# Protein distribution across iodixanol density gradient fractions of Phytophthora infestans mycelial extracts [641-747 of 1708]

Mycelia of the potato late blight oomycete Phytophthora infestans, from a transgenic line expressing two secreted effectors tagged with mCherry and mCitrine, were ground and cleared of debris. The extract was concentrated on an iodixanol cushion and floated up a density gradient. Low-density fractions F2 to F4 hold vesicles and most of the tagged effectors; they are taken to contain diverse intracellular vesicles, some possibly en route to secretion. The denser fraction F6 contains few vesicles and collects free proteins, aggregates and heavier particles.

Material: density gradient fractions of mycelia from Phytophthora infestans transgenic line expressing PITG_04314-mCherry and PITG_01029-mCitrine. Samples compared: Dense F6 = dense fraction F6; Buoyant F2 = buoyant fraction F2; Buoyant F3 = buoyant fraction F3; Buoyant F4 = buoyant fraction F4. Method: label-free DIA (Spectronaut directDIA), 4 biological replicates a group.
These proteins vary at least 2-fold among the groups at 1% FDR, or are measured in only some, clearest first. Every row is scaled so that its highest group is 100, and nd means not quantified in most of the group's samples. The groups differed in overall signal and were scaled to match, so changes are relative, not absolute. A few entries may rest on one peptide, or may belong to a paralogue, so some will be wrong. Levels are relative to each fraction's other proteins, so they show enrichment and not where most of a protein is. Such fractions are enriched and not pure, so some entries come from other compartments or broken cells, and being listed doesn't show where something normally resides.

- PITG_09527 – transmembrane protein, putative [transcript=PITG_09527-t26_1]  Dense F6 = 100, Buoyant F2 = 10, Buoyant F3 = 14, Buoyant F4 = 25
- PITG_02553 – conserved hypothetical protein [transcript=PITG_02553-t26_1]  Dense F6 = 100, Buoyant F2 = 15, Buoyant F3 = 10, Buoyant F4 = 14
- PITG_13371 – 60S ribosomal protein L31, putative [transcript=PITG_13371-t26_1]  Dense F6 = 100, Buoyant F2 = 11, Buoyant F3 = 16, Buoyant F4 = 18
- PITG_04831 – regulator of chromosome condensation (RCC1)-like protein [transcript=PITG_04831-t26_1]  Dense F6 = 15, Buoyant F2 = 60, Buoyant F3 = 81, Buoyant F4 = 100
- PITG_00443 – 40S ribosomal protein S6 [transcript=PITG_00443-t26_1]  Dense F6 = 100, Buoyant F2 = 15, Buoyant F3 = 16, Buoyant F4 = 24
- PITG_05240 – casein kinase, putative [transcript=PITG_05240-t26_1]  Dense F6 = 100, Buoyant F2 = 26, Buoyant F3 = 18, Buoyant F4 = 14
- PITG_01769 – chorismate synthase [transcript=PITG_01769-t26_1]  Dense F6 = 100, Buoyant F2 = 50, Buoyant F3 = 28, Buoyant F4 = 17
- PITG_05126 – splicing factor 3A subunit, putative [transcript=PITG_05126-t26_1]  Dense F6 = 100, Buoyant F2 = 15, Buoyant F3 = 20, Buoyant F4 = 24
- PITG_15640 – peroxisomal 2,4-dienoyl-CoA reductase, putative [transcript=PITG_15640-t26_1]  Dense F6 = 100, Buoyant F2 = 16, Buoyant F3 = 20, Buoyant F4 = 21
- PITG_03339 – conserved hypothetical protein [transcript=PITG_03339-t26_1]  Dense F6 = 7, Buoyant F2 = 33, Buoyant F3 = 76, Buoyant F4 = 100
- PITG_05520 – glutamine-dependent NAD(+) synthetase, putative [transcript=PITG_05520-t26_1]  Dense F6 = 100, Buoyant F2 = 35, Buoyant F3 = 10, Buoyant F4 = 13
- PITG_11653 – conserved hypothetical protein [transcript=PITG_11653-t26_1]  Dense F6 = 100, Buoyant F2 = 19, Buoyant F3 = 23, Buoyant F4 = 37
- PITG_08044 – conserved hypothetical protein [transcript=PITG_08044-t26_1]  Dense F6 = 13, Buoyant F2 = 100, Buoyant F3 = 83, Buoyant F4 = 55
- PITG_00152 – kinesin-like protein [transcript=PITG_00152-t26_1]  Dense F6 = 100, Buoyant F2 = 17, Buoyant F3 = 18, Buoyant F4 = 23
- PITG_10461 – conserved hypothetical protein [transcript=PITG_10461-t26_1]  Dense F6 = 9, Buoyant F2 = 38, Buoyant F3 = 91, Buoyant F4 = 100
- PITG_05542 – 3-hydroxyacyl-CoA dehydrogenase, putative [transcript=PITG_05542-t26_1]  Dense F6 = 100, Buoyant F2 = 12, Buoyant F3 = 17, Buoyant F4 = 17
- PITG_03044 – autophagy-related protein, putative [transcript=PITG_03044-t26_1]  Dense F6 = 6, Buoyant F2 = 19, Buoyant F3 = 38, Buoyant F4 = 100
- PITG_18441 – vacuolar membrane-associated protein, putative [transcript=PITG_18441-t26_1]  Dense F6 = 100, Buoyant F2 = 18, Buoyant F3 = 13, Buoyant F4 = 17
- PITG_10827 – nuclease, putative [transcript=PITG_10827-t26_1]  Dense F6 = 100, Buoyant F2 = 11, Buoyant F3 = 12, Buoyant F4 = 17
- PITG_15761 – conserved hypothetical protein [transcript=PITG_15761-t26_1]  Dense F6 = 5, Buoyant F2 = 45, Buoyant F3 = 100, Buoyant F4 = 86
- PITG_09937 – dolichol-phosphate mannosyltransferase [transcript=PITG_09937-t26_1]  Dense F6 = 14, Buoyant F2 = 55, Buoyant F3 = 88, Buoyant F4 = 100
- PITG_02191 – proteasome subunit beta type-6, putative [transcript=PITG_02191-t26_1]  Dense F6 = 100, Buoyant F2 = 39, Buoyant F3 = 20, Buoyant F4 = 11
- PITG_19128 – conserved hypothetical protein [transcript=PITG_19128-t26_1]  Dense F6 = 21, Buoyant F2 = 100, Buoyant F3 = 73, Buoyant F4 = 46
- PITG_00444 – conserved hypothetical protein [transcript=PITG_00444-t26_1]  Dense F6 = 100, Buoyant F2 = 11, Buoyant F3 = 12, Buoyant F4 = 24
- PITG_06448 – pyruvate carboxylase, mitochondrial precursor [transcript=PITG_06448-t26_1]  Dense F6 = 100, Buoyant F2 = 17, Buoyant F3 = 21, Buoyant F4 = 23
- PITG_04384 – ribosome biogenesis regulatory protein [transcript=PITG_04384-t26_1]  Dense F6 = 100, Buoyant F2 = 15, Buoyant F3 = 16, Buoyant F4 = 27
- PITG_11225 – P-type ATPase (P-ATPase) Superfamily [transcript=PITG_11225-t26_1]  Dense F6 = 7, Buoyant F2 = 46, Buoyant F3 = 70, Buoyant F4 = 100
- PITG_06799 – ribosomal protein L27 [transcript=PITG_06799-t26_1]  Dense F6 = 100, Buoyant F2 = 14, Buoyant F3 = 19, Buoyant F4 = 20
- PITG_14729 – 30S ribosomal protein S16, putative [transcript=PITG_14729-t26_1]  Dense F6 = 100, Buoyant F2 = 12, Buoyant F3 = 8, Buoyant F4 = 31
- PITG_22508 – conserved hypothetical protein [transcript=PITG_22508-t26_1]  Dense F6 = 100, Buoyant F2 = 19, Buoyant F3 = 15, Buoyant F4 = 20
- PITG_14863 – NADH-ubiquinone oxidoreductase, putative [transcript=PITG_14863-t26_1]  Dense F6 = 12, Buoyant F2 = 76, Buoyant F3 = 87, Buoyant F4 = 100
- PITG_15359 – dihydrolipoyl dehydrogenase 1, mitochondrial precursor [transcript=PITG_15359-t26_1]  Dense F6 = 100, Buoyant F2 = 19, Buoyant F3 = 24, Buoyant F4 = 27
- PITG_01043 – 3-phosphoinositide-dependent protein kinase, putative [transcript=PITG_01043-t26_1]  Dense F6 = 18, Buoyant F2 = 100, Buoyant F3 = 52, Buoyant F4 = 37
- PITG_06237 – 60S ribosomal protein L8, putative [transcript=PITG_06237-t26_1]  Dense F6 = 100, Buoyant F2 = 9, Buoyant F3 = 13, Buoyant F4 = 12
- PITG_02423 – cysteine protease family C01A, putative [transcript=PITG_02423-t26_1]  Dense F6 = 12, Buoyant F2 = 57, Buoyant F3 = 78, Buoyant F4 = 100
- PITG_00448 – tRNA (cytosine-5-)-methyltransferase NSUN2, putative [transcript=PITG_00448-t26_1]  Dense F6 = 100, Buoyant F2 = 30, Buoyant F3 = 17, Buoyant F4 = 15
- PITG_20204 – conserved hypothetical protein [transcript=PITG_20204-t26_1]  Dense F6 = 100, Buoyant F2 = 6, Buoyant F3 = 5, Buoyant F4 = 9
- PITG_12286 – ADP-ribosylation factor family [transcript=PITG_12286-t26_1]  Dense F6 = 6, Buoyant F2 = 100, Buoyant F3 = 44, Buoyant F4 = 25
- PITG_08383 – DNA-directed RNA polymerase III largest subunit [transcript=PITG_08383-t26_1]  Dense F6 = 100, Buoyant F2 = 18, Buoyant F3 = 18, Buoyant F4 = 26
- PITG_11888 – conserved hypothetical protein [transcript=PITG_11888-t26_1]  Dense F6 = 100, Buoyant F2 = 12, Buoyant F3 = 9, Buoyant F4 = 16
- PITG_13007 – conserved hypothetical protein [transcript=PITG_13007-t26_1]  Dense F6 = 17, Buoyant F2 = 45, Buoyant F3 = 85, Buoyant F4 = 100
- PITG_16207 – pre-mRNA-splicing helicase BRR2, putative [transcript=PITG_16207-t26_1]  Dense F6 = 100, Buoyant F2 = 16, Buoyant F3 = 18, Buoyant F4 = 24
- PITG_11146 – conserved hypothetical protein [transcript=PITG_11146-t26_1]  Dense F6 = 100, Buoyant F2 = 9, Buoyant F3 = 10, Buoyant F4 = 15
- PITG_09304 – conserved hypothetical protein [transcript=PITG_09304-t26_1]  Dense F6 = 14, Buoyant F2 = 93, Buoyant F3 = 100, Buoyant F4 = 88
- PITG_15890 – threonine protease family T01A, putative [transcript=PITG_15890-t26_1]  Dense F6 = 100, Buoyant F2 = 32, Buoyant F3 = 17, Buoyant F4 = 15
- PITG_06131 – conserved hypothetical protein [transcript=PITG_06131-t26_1]  Dense F6 = 12, Buoyant F2 = 41, Buoyant F3 = 91, Buoyant F4 = 100
- PITG_07887 – 26S proteasome non-ATPase regulatory subunit 6 [transcript=PITG_07887-t26_1]  Dense F6 = 100, Buoyant F2 = 10, Buoyant F3 = 7, Buoyant F4 = 5
- PITG_10160 – NADPH-cytochrome P450 reductase, putative [transcript=PITG_10160-t26_1]  Dense F6 = 18, Buoyant F2 = 55, Buoyant F3 = 83, Buoyant F4 = 100
- PITG_01781 – heterogeneous nuclear ribonucleoprotein A1, putative [transcript=PITG_01781-t26_1]  Dense F6 = 100, Buoyant F2 = 19, Buoyant F3 = 11, Buoyant F4 = 13
- PITG_06322 – myosin-like protein [transcript=PITG_06322-t26_1]  Dense F6 = 13, Buoyant F2 = 52, Buoyant F3 = 66, Buoyant F4 = 100
- PITG_21377 – conserved hypothetical protein [transcript=PITG_21377-t26_1]  Dense F6 = 13, Buoyant F2 = 67, Buoyant F3 = 79, Buoyant F4 = 100
- PITG_16015 – ribonuclease, putative [transcript=PITG_16015-t26_1]  Dense F6 = 7, Buoyant F2 = 41, Buoyant F3 = 100, Buoyant F4 = 79
- PITG_12871 – conserved hypothetical protein [transcript=PITG_12871-t26_1]  Dense F6 = 100, Buoyant F2 = 12, Buoyant F3 = 14, Buoyant F4 = 21
- PITG_11531 – conserved hypothetical protein [transcript=PITG_11531-t26_1]  Dense F6 = 100, Buoyant F2 = 15, Buoyant F3 = 14, Buoyant F4 = 22
- PITG_11114 – conserved hypothetical protein [transcript=PITG_11114-t26_1]  Dense F6 = 100, Buoyant F2 = 16, Buoyant F3 = 21, Buoyant F4 = 25
- PITG_03993 – eukaryotic translation initiation factor 3 subunit H, putative [transcript=PITG_03993-t26_1]  Dense F6 = 100, Buoyant F2 = 17, Buoyant F3 = 18, Buoyant F4 = 22
- PITG_07155 – conserved hypothetical protein [transcript=PITG_07155-t26_1]  Dense F6 = 4, Buoyant F2 = 100, Buoyant F3 = 63, Buoyant F4 = 40
- PITG_17289 – deoxyuridine 5'-triphosphate nucleotidohydrolase [transcript=PITG_17289-t26_1]  Dense F6 = 100, Buoyant F2 = 30, Buoyant F3 = 17, Buoyant F4 = 10
- PITG_04681 – serine/threonine-protein phosphatase PP1-gamma catalytic subunit [transcript=PITG_04681-t26_1]  Dense F6 = 100, Buoyant F2 = 21, Buoyant F3 = 13, Buoyant F4 = 10
- PITG_12524 – elongation factor 3, putative [transcript=PITG_12524-t26_1]  Dense F6 = 100, Buoyant F2 = 15, Buoyant F3 = 18, Buoyant F4 = 22
- PITG_06981 – DEAD/DEAH box RNA helicase, putative [transcript=PITG_06981-t26_1]  Dense F6 = 100, Buoyant F2 = 9, Buoyant F3 = 10, Buoyant F4 = 19
- PITG_00117 – splicing factor 3A [transcript=PITG_00117-t26_1]  Dense F6 = 100, Buoyant F2 = 17, Buoyant F3 = 21, Buoyant F4 = 28
- PITG_15564 – conserved hypothetical protein [transcript=PITG_15564-t26_1]  Dense F6 = 100, Buoyant F2 = 13, Buoyant F3 = 18, Buoyant F4 = 23
- PITG_06753 – paired amphipathic helix protein Sin3, putative [transcript=PITG_06753-t26_1]  Dense F6 = 100, Buoyant F2 = 16, Buoyant F3 = 22, Buoyant F4 = 32
- PITG_10934 – conserved hypothetical protein [transcript=PITG_10934-t26_1]  Dense F6 = 100, Buoyant F2 = 10, Buoyant F3 = 19, Buoyant F4 = 24
- PITG_07278 – protein kinase, putative [transcript=PITG_07278-t26_1]  Dense F6 = 11, Buoyant F2 = 100, Buoyant F3 = 47, Buoyant F4 = 32
- PITG_08463 – coatomer subunit epsilon, putative [transcript=PITG_08463-t26_1]  Dense F6 = 100, Buoyant F2 = 15, Buoyant F3 = 32, Buoyant F4 = 45
- PITG_18650 – proteasomal ubiquitin receptor ADRM1-like protein [transcript=PITG_18650-t26_1]  Dense F6 = 100, Buoyant F2 = 16, Buoyant F3 = 10, Buoyant F4 = 11
- PITG_03371 – acyltransferase, putative [transcript=PITG_03371-t26_1]  Dense F6 = 10, Buoyant F2 = 39, Buoyant F3 = 85, Buoyant F4 = 100
- PITG_15076 – methylmalonate semialdehyde dehydrogenase [transcript=PITG_15076-t26_1]  Dense F6 = 100, Buoyant F2 = 46, Buoyant F3 = 20, Buoyant F4 = 14
- PITG_03322 – prolyl-tRNA synthetase, putative [transcript=PITG_03322-t26_1]  Dense F6 = 100, Buoyant F2 = 9, Buoyant F3 = 22, Buoyant F4 = 31
- PITG_01752 – transketolase [transcript=PITG_01752-t26_1]  Dense F6 = 100, Buoyant F2 = 67, Buoyant F3 = 33, Buoyant F4 = 19
- PITG_01358 – conserved hypothetical protein [transcript=PITG_01358-t26_1]  Dense F6 = 100, Buoyant F2 = 18, Buoyant F3 = 16, Buoyant F4 = 23
- PITG_10878 – conserved hypothetical protein [transcript=PITG_10878-t26_1]  Dense F6 = 7, Buoyant F2 = 77, Buoyant F3 = 100, Buoyant F4 = 88
- PITG_12183 – double stranded RNA binding, putative [transcript=PITG_12183-t26_1]  Dense F6 = 100, Buoyant F2 = 9, Buoyant F3 = 9, Buoyant F4 = 17
- PITG_06510 – conserved hypothetical protein [transcript=PITG_06510-t26_1]  Dense F6 = 11, Buoyant F2 = 100, Buoyant F3 = 29, Buoyant F4 = 45
- PITG_03486 – conserved hypothetical protein [transcript=PITG_03486-t26_1]  Dense F6 = 100, Buoyant F2 = 19, Buoyant F3 = 13, Buoyant F4 = 15
- PITG_01823 – conserved hypothetical protein [transcript=PITG_01823-t26_1]  Dense F6 = 100, Buoyant F2 = 14, Buoyant F3 = 17, Buoyant F4 = 21
- PITG_09450 – conserved hypothetical protein [transcript=PITG_09450-t26_1]  Dense F6 = 100, Buoyant F2 = 20, Buoyant F3 = 21, Buoyant F4 = 33
- PITG_20795 – ribosomal protein [transcript=PITG_20795-t26_1]  Dense F6 = 100, Buoyant F2 = 16, Buoyant F3 = 17, Buoyant F4 = 14
- PITG_17161 – conserved hypothetical protein [transcript=PITG_17161-t26_1]  Dense F6 = 100, Buoyant F2 = 8, Buoyant F3 = 13, Buoyant F4 = 15
- PITG_07162 – sideroflexin-1-like protein [transcript=PITG_07162-t26_1]  Dense F6 = 6, Buoyant F2 = 73, Buoyant F3 = 100, Buoyant F4 = 84
- PITG_02420 – DNA-directed RNA polymerase I subunit RPA2, putative [transcript=PITG_02420-t26_1]  Dense F6 = 100, Buoyant F2 = 18, Buoyant F3 = 23, Buoyant F4 = 28
- PITG_09282 – calcium-transporting ATPase 1, endoplasmic reticulum-type, putative [transcript=PITG_09282-t26_1]  Dense F6 = 11, Buoyant F2 = 43, Buoyant F3 = 90, Buoyant F4 = 100
- PITG_03672 – RIO kinase [transcript=PITG_03672-t26_1]  Dense F6 = 100, Buoyant F2 = 14, Buoyant F3 = 14, Buoyant F4 = 17
- PITG_05538 – conserved hypothetical protein [transcript=PITG_05538-t26_1]  Dense F6 = 100, Buoyant F2 = 12, Buoyant F3 = 17, Buoyant F4 = 17
- PITG_00966 – condensin-2 complex subunit D3, putative [transcript=PITG_00966-t26_1]  Dense F6 = 100, Buoyant F2 = 6, Buoyant F3 = 9, Buoyant F4 = 29
- PITG_12794 – conserved hypothetical protein [transcript=PITG_12794-t26_1]  Dense F6 = 100, Buoyant F2 = 7, Buoyant F3 = 12, Buoyant F4 = 22
- PITG_02806 – conserved hypothetical protein [transcript=PITG_02806-t26_1]  Dense F6 = 100, Buoyant F2 = 13, Buoyant F3 = 13, Buoyant F4 = 18
- PITG_12141 – H - or Na -translocating F-type, V-type and A-type ATPase (F-ATPase) Superfamily [transcript=PITG_12141-t26_1]  Dense F6 = 18, Buoyant F2 = 100, Buoyant F3 = 70, Buoyant F4 = 44
- PITG_17244 – zinc finger CDGSH domain-containing protein 1 [transcript=PITG_17244-t26_1]  Dense F6 = 11, Buoyant F2 = 52, Buoyant F3 = 69, Buoyant F4 = 100
- PITG_09943 – pre-mRNA-splicing factor ATP-dependent RNA helicase PRP43 [transcript=PITG_09943-t26_1]  Dense F6 = 100, Buoyant F2 = 13, Buoyant F3 = 14, Buoyant F4 = 24
- PITG_03919 – ribokinase, putative [transcript=PITG_03919-t26_1]  Dense F6 = 54, Buoyant F2 = 100, Buoyant F3 = 42, Buoyant F4 = 15
- PITG_00188 – kinesin-like protein [transcript=PITG_00188-t26_1]  Dense F6 = 100, Buoyant F2 = 14, Buoyant F3 = 12, Buoyant F4 = 19
- PITG_17637 – Type II (General) Secretory Pathway (IISP) Family [transcript=PITG_17637-t26_1]  Dense F6 = 6, Buoyant F2 = 33, Buoyant F3 = 37, Buoyant F4 = 100
- PITG_05391 – histone H1, putative [transcript=PITG_05391-t26_1]  Dense F6 = 100, Buoyant F2 = 20, Buoyant F3 = 20, Buoyant F4 = 25
- PITG_17084 – DEAD/DEAH box RNA helicase, putative [transcript=PITG_17084-t26_1]  Dense F6 = 100, Buoyant F2 = 14, Buoyant F3 = 15, Buoyant F4 = 27
- PITG_09585 – secreted RxLR effector peptide protein, putative [transcript=PITG_09585-t26_1]  Dense F6 = 12, Buoyant F2 = 48, Buoyant F3 = 76, Buoyant F4 = 100
- PITG_01964 – conserved hypothetical protein [transcript=PITG_01964-t26_1]  Dense F6 = 4, Buoyant F2 = 44, Buoyant F3 = 100, Buoyant F4 = 90
- PITG_00227 – DEAD/DEAH box RNA helicase, putative [transcript=PITG_00227-t26_1]  Dense F6 = 100, Buoyant F2 = 11, Buoyant F3 = 17, Buoyant F4 = 18
- PITG_10083 – chromodomain protein, putative [transcript=PITG_10083-t26_1]  Dense F6 = 100, Buoyant F2 = 17, Buoyant F3 = 19, Buoyant F4 = 29
- PITG_03855 – DNA-directed RNA polymerase I subunit RPA1, putative [transcript=PITG_03855-t26_1]  Dense F6 = 100, Buoyant F2 = 20, Buoyant F3 = 23, Buoyant F4 = 37
- PITG_01557 – conserved hypothetical protein [transcript=PITG_01557-t26_1]  Dense F6 = 100, Buoyant F2 = 25, Buoyant F3 = 14, Buoyant F4 = 17
- PITG_23160 – histone deacetylase, putative [transcript=PITG_23160-t26_1]  Dense F6 = 100, Buoyant F2 = 16, Buoyant F3 = 24, Buoyant F4 = 34
- PITG_19163 – ATP-dependent RNA helicase, putative [transcript=PITG_19163-t26_1]  Dense F6 = 100, Buoyant F2 = 19, Buoyant F3 = 16, Buoyant F4 = 25
- PITG_01094 – 26S proteasome non-ATPase regulatory subunit 11, putative [transcript=PITG_01094-t26_1]  Dense F6 = 100, Buoyant F2 = 22, Buoyant F3 = 11, Buoyant F4 = 18
- PITG_09015 – NADH ubiquinone oxidoreductase, putative [transcript=PITG_09015-t26_1]  Dense F6 = 11, Buoyant F2 = 72, Buoyant F3 = 89, Buoyant F4 = 100